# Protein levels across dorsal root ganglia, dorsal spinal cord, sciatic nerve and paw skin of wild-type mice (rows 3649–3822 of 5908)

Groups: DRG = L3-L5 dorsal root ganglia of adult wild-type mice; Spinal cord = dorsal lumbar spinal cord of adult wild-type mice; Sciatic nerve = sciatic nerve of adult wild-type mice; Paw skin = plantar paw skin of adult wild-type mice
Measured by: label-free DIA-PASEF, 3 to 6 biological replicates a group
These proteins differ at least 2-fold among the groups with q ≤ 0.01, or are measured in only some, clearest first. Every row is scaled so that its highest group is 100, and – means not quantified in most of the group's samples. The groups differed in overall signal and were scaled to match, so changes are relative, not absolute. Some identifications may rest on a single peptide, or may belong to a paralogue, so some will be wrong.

gene name,accession,protein name,DRG,Spinal cord,Sciatic nerve,Paw skin
Svil,Q8K4L3,Supervillin,36,–,100,71
Uxs1,Q91XL3,UDP-glucuronic acid decarboxylase 1,100,27,–,–
Sh3pxd2a,O89032,SH3 and PX domain-containing protein 2A,34,100,75,38
Fkbp3,Q62446,Peptidyl-prolyl cis-trans isomerase FKBP3,100,44,39,30
Rab10,P61027,Ras-related protein Rab-10,60,100,63,39
Cox20,Q9D7J4,"Cytochrome c oxidase assembly protein COX20, mitochondrial",57,100,37,–
P2rx4,Q9JJX6,P2X purinoceptor 4,67,26,58,100
Mrtfb,P59759,Myocardin-related transcription factor B,33,65,52,100
Rabgef1,Q9JM13,Rab5 GDP/GTP exchange factor,100,42,70,61
Hint3,Q9CPS6,Adenosine 5'-monophosphoramidase HINT3,35,95,100,–
Tent4b,Q68ED3,Terminal nucleotidyltransferase 4B,–,14,–,100
Pdcd5,P56812,Programmed cell death protein 5,77,50,100,36
Hmgcl,P38060,"Hydroxymethylglutaryl-CoA lyase, mitochondrial",37,100,64,63
Nme7,Q9QXL8,Nucleoside diphosphate kinase homolog 7,74,61,100,34
Erh,P84089,Enhancer of rudimentary homolog,100,47,27,66
Sh3gl3,Q62421,Endophilin-A3,–,100,–,23
Tma16,Q9CR02,Translation machinery-associated protein 16,31,18,–,100
Csnk2a2,O54833,Casein kinase II subunit alpha',46,89,40,100
Ttc7b,E9Q6P5,Tetratricopeptide repeat protein 7B,41,47,100,–
Cyb5b,Q9CQX2,Cytochrome b5 type B,80,100,31,47
Npl,Q9DCJ9,N-acetylneuraminate lyase,39,50,82,100
Ermp1,Q3UVK0,Endoplasmic reticulum metallopeptidase 1,100,56,39,69
Chmp6,P0C0A3,Charged multivesicular body protein 6,39,75,100,28
Fasn,P19096,Fatty acid synthase,59,40,100,55
Chd4,Q6PDQ2,Chromodomain-helicase-DNA-binding protein 4,62,34,43,100
Serpine2,Q07235,Glia-derived nexin,76,100,51,32
Zpr1,Q62384,Zinc finger protein ZPR1,86,40,100,80
Slc43a1,Q8BSM7,Large neutral amino acids transporter small subunit 3,25,–,100,35
Eif3k,Q9DBZ5,Eukaryotic translation initiation factor 3 subunit K,83,43,42,100
Stt3b,Q3TDQ1,Dolichyl-diphosphooligosaccharide--protein glycosyltransferase subunit STT3B,100,37,56,63
Rnf170,Q8CBG9,E3 ubiquitin-protein ligase RNF170,100,69,64,30
Pin1,Q9QUR7,Peptidyl-prolyl cis-trans isomerase NIMA-interacting 1,39,93,100,39
Jagn1,Q5XKN4,Protein jagunal homolog 1,100,71,31,63
Wdr59,Q8C0M0,GATOR2 complex protein WDR59,100,27,–,–
Fis1,Q9CQ92,Mitochondrial fission 1 protein,100,87,30,48
Ctsc,P97821,Dipeptidyl peptidase 1,33,–,83,100
Wasf1,Q8R5H6,Actin-binding protein WASF1,37,100,64,–
Cnpy4,Q8BQ47,Protein canopy homolog 4,100,41,96,92
Echdc1,Q9D9V3,Ethylmalonyl-CoA decarboxylase,44,100,84,64
Tm9sf4,Q8BH24,Transmembrane 9 superfamily member 4,100,47,36,61
Lasp1,Q61792,LIM and SH3 domain protein 1,44,92,100,56
Cyp20a1,Q8BKE6,Cytochrome P450 20A1,100,40,95,71
Rimkla,Q6PFX8,N-acetylaspartylglutamate synthase A,68,40,100,–
Tubg1,P83887,Tubulin gamma-1 chain,100,37,73,–
Dynll2,Q9D0M5,"Dynein light chain 2, cytoplasmic",22,100,24,–
Fnta,Q61239,Protein farnesyltransferase/geranylgeranyltransferase type-1 subunit alpha,60,81,100,36
Ripor1,Q68FE6,Rho family-interacting cell polarization regulator 1,72,100,96,30
Hnrnpul2,Q00PI9,Heterogeneous nuclear ribonucleoprotein U-like protein 2,74,50,37,100
Lpcat4,Q6NVG1,Lysophospholipid acyltransferase LPCAT4,100,90,35,–
Znfx1,Q8R151,NFX1-type zinc finger-containing protein 1,100,48,49,42
Srsf2,Q62093,Serine/arginine-rich splicing factor 2,98,49,41,100
Nhlrc2,Q8BZW8,NHL repeat-containing protein 2,62,42,100,46
Naca,Naca,,70,19,20,100
Tmx3,Q8BXZ1,Protein disulfide-isomerase TMX3,100,57,71,39
Tmem115,Q9WUH1,Transmembrane protein 115,90,29,–,100
Esyt2,Q3TZZ7,Extended synaptotagmin-2,65,40,100,66
Bcr,Q6PAJ1,Breakpoint cluster region protein,41,100,62,–
Sacm1l,Q9EP69,Phosphatidylinositol-3-phosphatase SAC1,100,84,65,41
Srp14,P16254,Signal recognition particle 14 kDa protein,100,56,45,37
Ascc1,Q9D8Z1,Activating signal cointegrator 1 complex subunit 1,89,35,100,73
Stk38,Q91VJ4,Serine/threonine-protein kinase 38,35,33,64,100
Ndrg4,Q8BTG7,Protein NDRG4,58,100,34,–
Gtpbp1,O08582,GTP-binding protein 1,50,42,40,100
Stat5a/Stat5b,P42230,Signal transducer and activator of transcription 5A,36,–,59,100
Ski,Q60698,Ski oncogene,–,–,100,22
Atp1a1,Q8VDN2,Sodium/potassium-transporting ATPase subunit alpha-1,44,63,100,34
Ublcp1,Q8BGR9,Ubiquitin-like domain-containing CTD phosphatase 1,93,100,44,62
Strn,O55106,Striatin,50,47,44,100
Fundc2,Q9D6K8,FUN14 domain-containing protein 2,56,100,30,79
Txn2,P97493,"Thioredoxin, mitochondrial",41,100,–,32
Ercc5,P35689,DNA excision repair protein ERCC-5,23,–,–,100
Bola2,Q8BGS2,BolA-like protein 2,38,100,98,29
Camsap1,A2AHC3,Calmodulin-regulated spectrin-associated protein 1,46,56,100,44
Iah1,Q9DB29,Isoamyl acetate-hydrolyzing esterase 1 homolog,42,35,100,47
Stat2,Q9WVL2,Signal transducer and activator of transcription 2,100,99,92,29
Ankrd44,B2RXR6,Serine/threonine-protein phosphatase 6 regulatory ankyrin repeat subunit B,42,42,100,67
Ep400,Q8CHI8,E1A-binding protein p400,41,38,22,100
Pus1,Q9WU56,Pseudouridylate synthase 1 homolog,37,39,–,100
Arid1b,E9Q4N7,AT-rich interactive domain-containing protein 1B,54,39,33,100
Gtf2b,P62915,Transcription initiation factor IIB,63,41,40,100
Tjp1,P39447,Tight junction protein 1,54,47,100,92
Atp9a,O70228,Probable phospholipid-transporting ATPase IIA,88,100,42,85
Dhx57,Q6P5D3,Putative ATP-dependent RNA helicase DHX57,100,35,–,–
Pak2/Pak3,Q8CIN4,Serine/threonine-protein kinase PAK 2,38,48,100,41
Cox17,P56394,Cytochrome c oxidase copper chaperone,–,16,100,–
Tardbp,Q921F2,TAR DNA-binding protein 43,100,79,45,89
Sugt1,Q9CX34,Protein SGT1 homolog,100,92,97,44
Ahdc1,Q6PAL7,Transcription factor Gibbin,21,55,–,100
Tmem143,Q8VD26,Transmembrane protein 143,62,100,50,28
Adam11,Q9R1V4,Disintegrin and metalloproteinase domain-containing protein 11,41,100,44,–
Abcc4,E9Q236,ATP-binding cassette sub-family C member 4,50,33,84,100
Acss2,Q9QXG4,"Acetyl-coenzyme A synthetase, cytoplasmic",99,76,100,37
Rock2,P70336,Rho-associated protein kinase 2,60,100,75,41
Banf1,O54962,Barrier-to-autointegration factor,43,24,40,100
Wdr11,Q8K1X1,WD repeat-containing protein 11,52,43,48,100
Acadm,P45952,"Medium-chain specific acyl-CoA dehydrogenase, mitochondrial",57,39,100,70
Cacnb4,Q8R0S4,Voltage-dependent L-type calcium channel subunit beta-4,32,100,–,–
Abcd1,P48410,ATP-binding cassette sub-family D member 1,100,40,88,71
Cfap36,Q8C6E0,Cilia- and flagella-associated protein 36,65,100,79,36
Igfbp6,P47880,Insulin-like growth factor-binding protein 6,27,–,100,–
Entpd5,Q9WUZ9,Ectonucleoside triphosphate diphosphohydrolase 5,100,64,41,81
Pef1,Q8BFY6,Peflin,36,95,100,40
Usp46,P62069,Ubiquitin carboxyl-terminal hydrolase 46,41,100,42,34
Csk,P41241,Tyrosine-protein kinase CSK,49,47,100,78
Naxe,Q8K4Z3,NAD(P)H-hydrate epimerase,55,98,100,39
Tmem229a,B9EJI9,Transmembrane protein 229A,96,100,38,–
Tdrd3,Q91W18,Tudor domain-containing protein 3,73,43,45,100
Arrb1,Q8BWG8,Beta-arrestin-1,96,100,91,39
mt-Co3,P00416,Cytochrome c oxidase subunit 3,32,100,25,25
Emc7,Q9EP72,Endoplasmic reticulum membrane protein complex subunit 7,100,53,37,73
Tpi1,P17751,Triosephosphate isomerase,38,100,97,37
Mrpl46,Q9EQI8,Large ribosomal subunit protein mL46,100,81,41,58
Glo1,Q9CPU0,Lactoylglutathione lyase,67,100,61,33
Ube2q2,Q8K2Z8,Ubiquitin-conjugating enzyme E2 Q2,50,18,–,100
Mras,O08989,Ras-related protein M-Ras,36,61,100,–
Acacb,E9Q4Z2,Acetyl-CoA carboxylase 2,21,–,58,100
Nup133,Q8R0G9,Nuclear pore complex protein Nup133,89,43,57,100
Vps51,Q3UVL4,Vacuolar protein sorting-associated protein 51 homolog,73,95,48,100
Pf4,Q9Z126,Platelet factor 4,49,24,100,40
Rab3gap1,Q80UJ7,Rab3 GTPase-activating protein catalytic subunit,71,100,45,58
Clvs2,Q8BG92,Clavesin-2,35,100,35,–
Arfgef2,A2A5R2,Brefeldin A-inhibited guanine nucleotide-exchange protein 2,92,81,44,100
Abr,Q5SSL4,Active breakpoint cluster region-related protein,58,100,54,43
Atg4b,Q8BGE6,Cysteine protease ATG4B,50,61,100,39
Sumf2,Q8BPG6,Inactive C-alpha-formylglycine-generating enzyme 2,56,36,62,100
Acat1,Q8QZT1,"Acetyl-CoA acetyltransferase, mitochondrial",59,100,68,39
Pcyox1,Q9CQF9,Prenylcysteine oxidase 1,100,51,47,75
Fxn,O35943,"Frataxin, mitochondrial",28,100,33,–
Dnajc16,Q80TN4,DnaJ homolog subfamily C member 16,100,76,–,36
Bbs4,Q8C1Z7,BBSome complex member BBS4,100,91,25,–
Atp5f1a,Q03265,"ATP synthase F(1) complex subunit alpha, mitochondrial",45,100,48,36
Uba6,Q8C7R4,Ubiquitin-like modifier-activating enzyme 6,44,44,61,100
Clta,O08585,Clathrin light chain A,95,100,57,30
Cse1l,Q9ERK4,Exportin-2,62,52,41,100
Rap1gap2,Q5SVL6,Rap1 GTPase-activating protein 2,50,100,42,–
Cant1,Q8VCF1,Soluble calcium-activated nucleotidase 1,100,27,–,–
Atic,Q9CWJ9,Bifunctional purine biosynthesis protein ATIC,55,44,100,63
Cert1,Q9EQG9,Ceramide transfer protein,100,44,60,73
Loxl1,P97873,Lysyl oxidase homolog 1,22,–,49,100
Paip1,Q8VE62,Polyadenylate-binding protein-interacting protein 1,56,100,49,38
Dnajc30,P59041,"DnaJ homolog subfamily C member 30, mitochondrial",29,100,–,–
Ythdc2,B2RR83,3'-5' RNA helicase YTHDC2,100,62,78,35
Snap29,Q9ERB0,Synaptosomal-associated protein 29,41,100,76,77
Fsd1,Q7TPM6,Fibronectin type III and SPRY domain-containing protein 1,39,100,53,–
Cnbp,P53996,CCHC-type zinc finger nucleic acid binding protein,66,32,32,100
Pdp1,Q3UV70,"[Pyruvate dehydrogenase [acetyl-transferring]]-phosphatase 1, mitochondrial",41,100,49,46
Snx7,Q9CY18,Sorting nexin-7,66,39,100,41
C1qb,P14106,Complement C1q subcomponent subunit B,28,100,59,–
Pptc7,Q6NVE9,Protein phosphatase PTC7 homolog,33,100,44,44
St8sia3,Q64689,"Alpha-N-acetylneuraminate alpha-2,8-sialyltransferase ST8SIA3",100,33,–,–
Ptpn1,P35821,Tyrosine-protein phosphatase non-receptor type 1,53,35,48,100
Cul5,Q9D5V5,Cullin-5,48,67,100,49
Myo9b,Q9QY06,Unconventional myosin-IXb,89,–,100,34
Itga5,P11688,Integrin alpha-5,31,–,57,100
Col5a2,Q3U962,Collagen alpha-2(V) chain,22,–,100,76
Ssr2,Q9CPW5,Translocon-associated protein subunit beta,77,31,–,100
Pnpla2,Q8BJ56,Patatin-like phospholipase domain-containing protein 2,–,–,100,23
Sec31a,Q3UPL0,Protein transport protein Sec31A,70,44,53,100
Igsf11,P0C673,Immunoglobulin superfamily member 11,34,100,–,–
Edem3,Q2HXL6,ER degradation-enhancing alpha-mannosidase-like protein 3,54,100,35,36
Gpd1l,Q3ULJ0,Glycerol-3-phosphate dehydrogenase 1-like protein,100,93,98,37
Arfgap2,Q99K28,ADP-ribosylation factor GTPase-activating protein 2,47,100,55,94
Ngly1,Q9JI78,Peptide-N(4)-(N-acetyl-beta-glucosaminyl)asparagine amidase,75,44,89,100
Tmem205,Q91XE8,Transmembrane protein 205,72,32,100,27
Coq3,Q8BMS4,"Ubiquinone biosynthesis O-methyltransferase, mitochondrial",49,100,34,43
Trip12,G5E870,E3 ubiquitin-protein ligase TRIP12,51,55,39,100
Fam114a2,Q8VE88,Protein FAM114A2,42,71,73,100
Pik3r1,P26450,Phosphatidylinositol 3-kinase regulatory subunit alpha,55,100,59,39
Agtpbp1,Q641K1,Cytosolic carboxypeptidase 1,44,100,52,–
Wdr13,Q91V09,WD repeat-containing protein 13,57,100,49,45
Mrps36,Mrps36,,84,100,85,22
Prps1/Prps2,Q9D7G0,Ribose-phosphate pyrophosphokinase 1,94,47,39,100
Apoo,Q9DCZ4,MICOS complex subunit Mic26,43,100,42,25
Timm22,Q9CQ85,Mitochondrial import inner membrane translocase subunit Tim22,–,100,27,30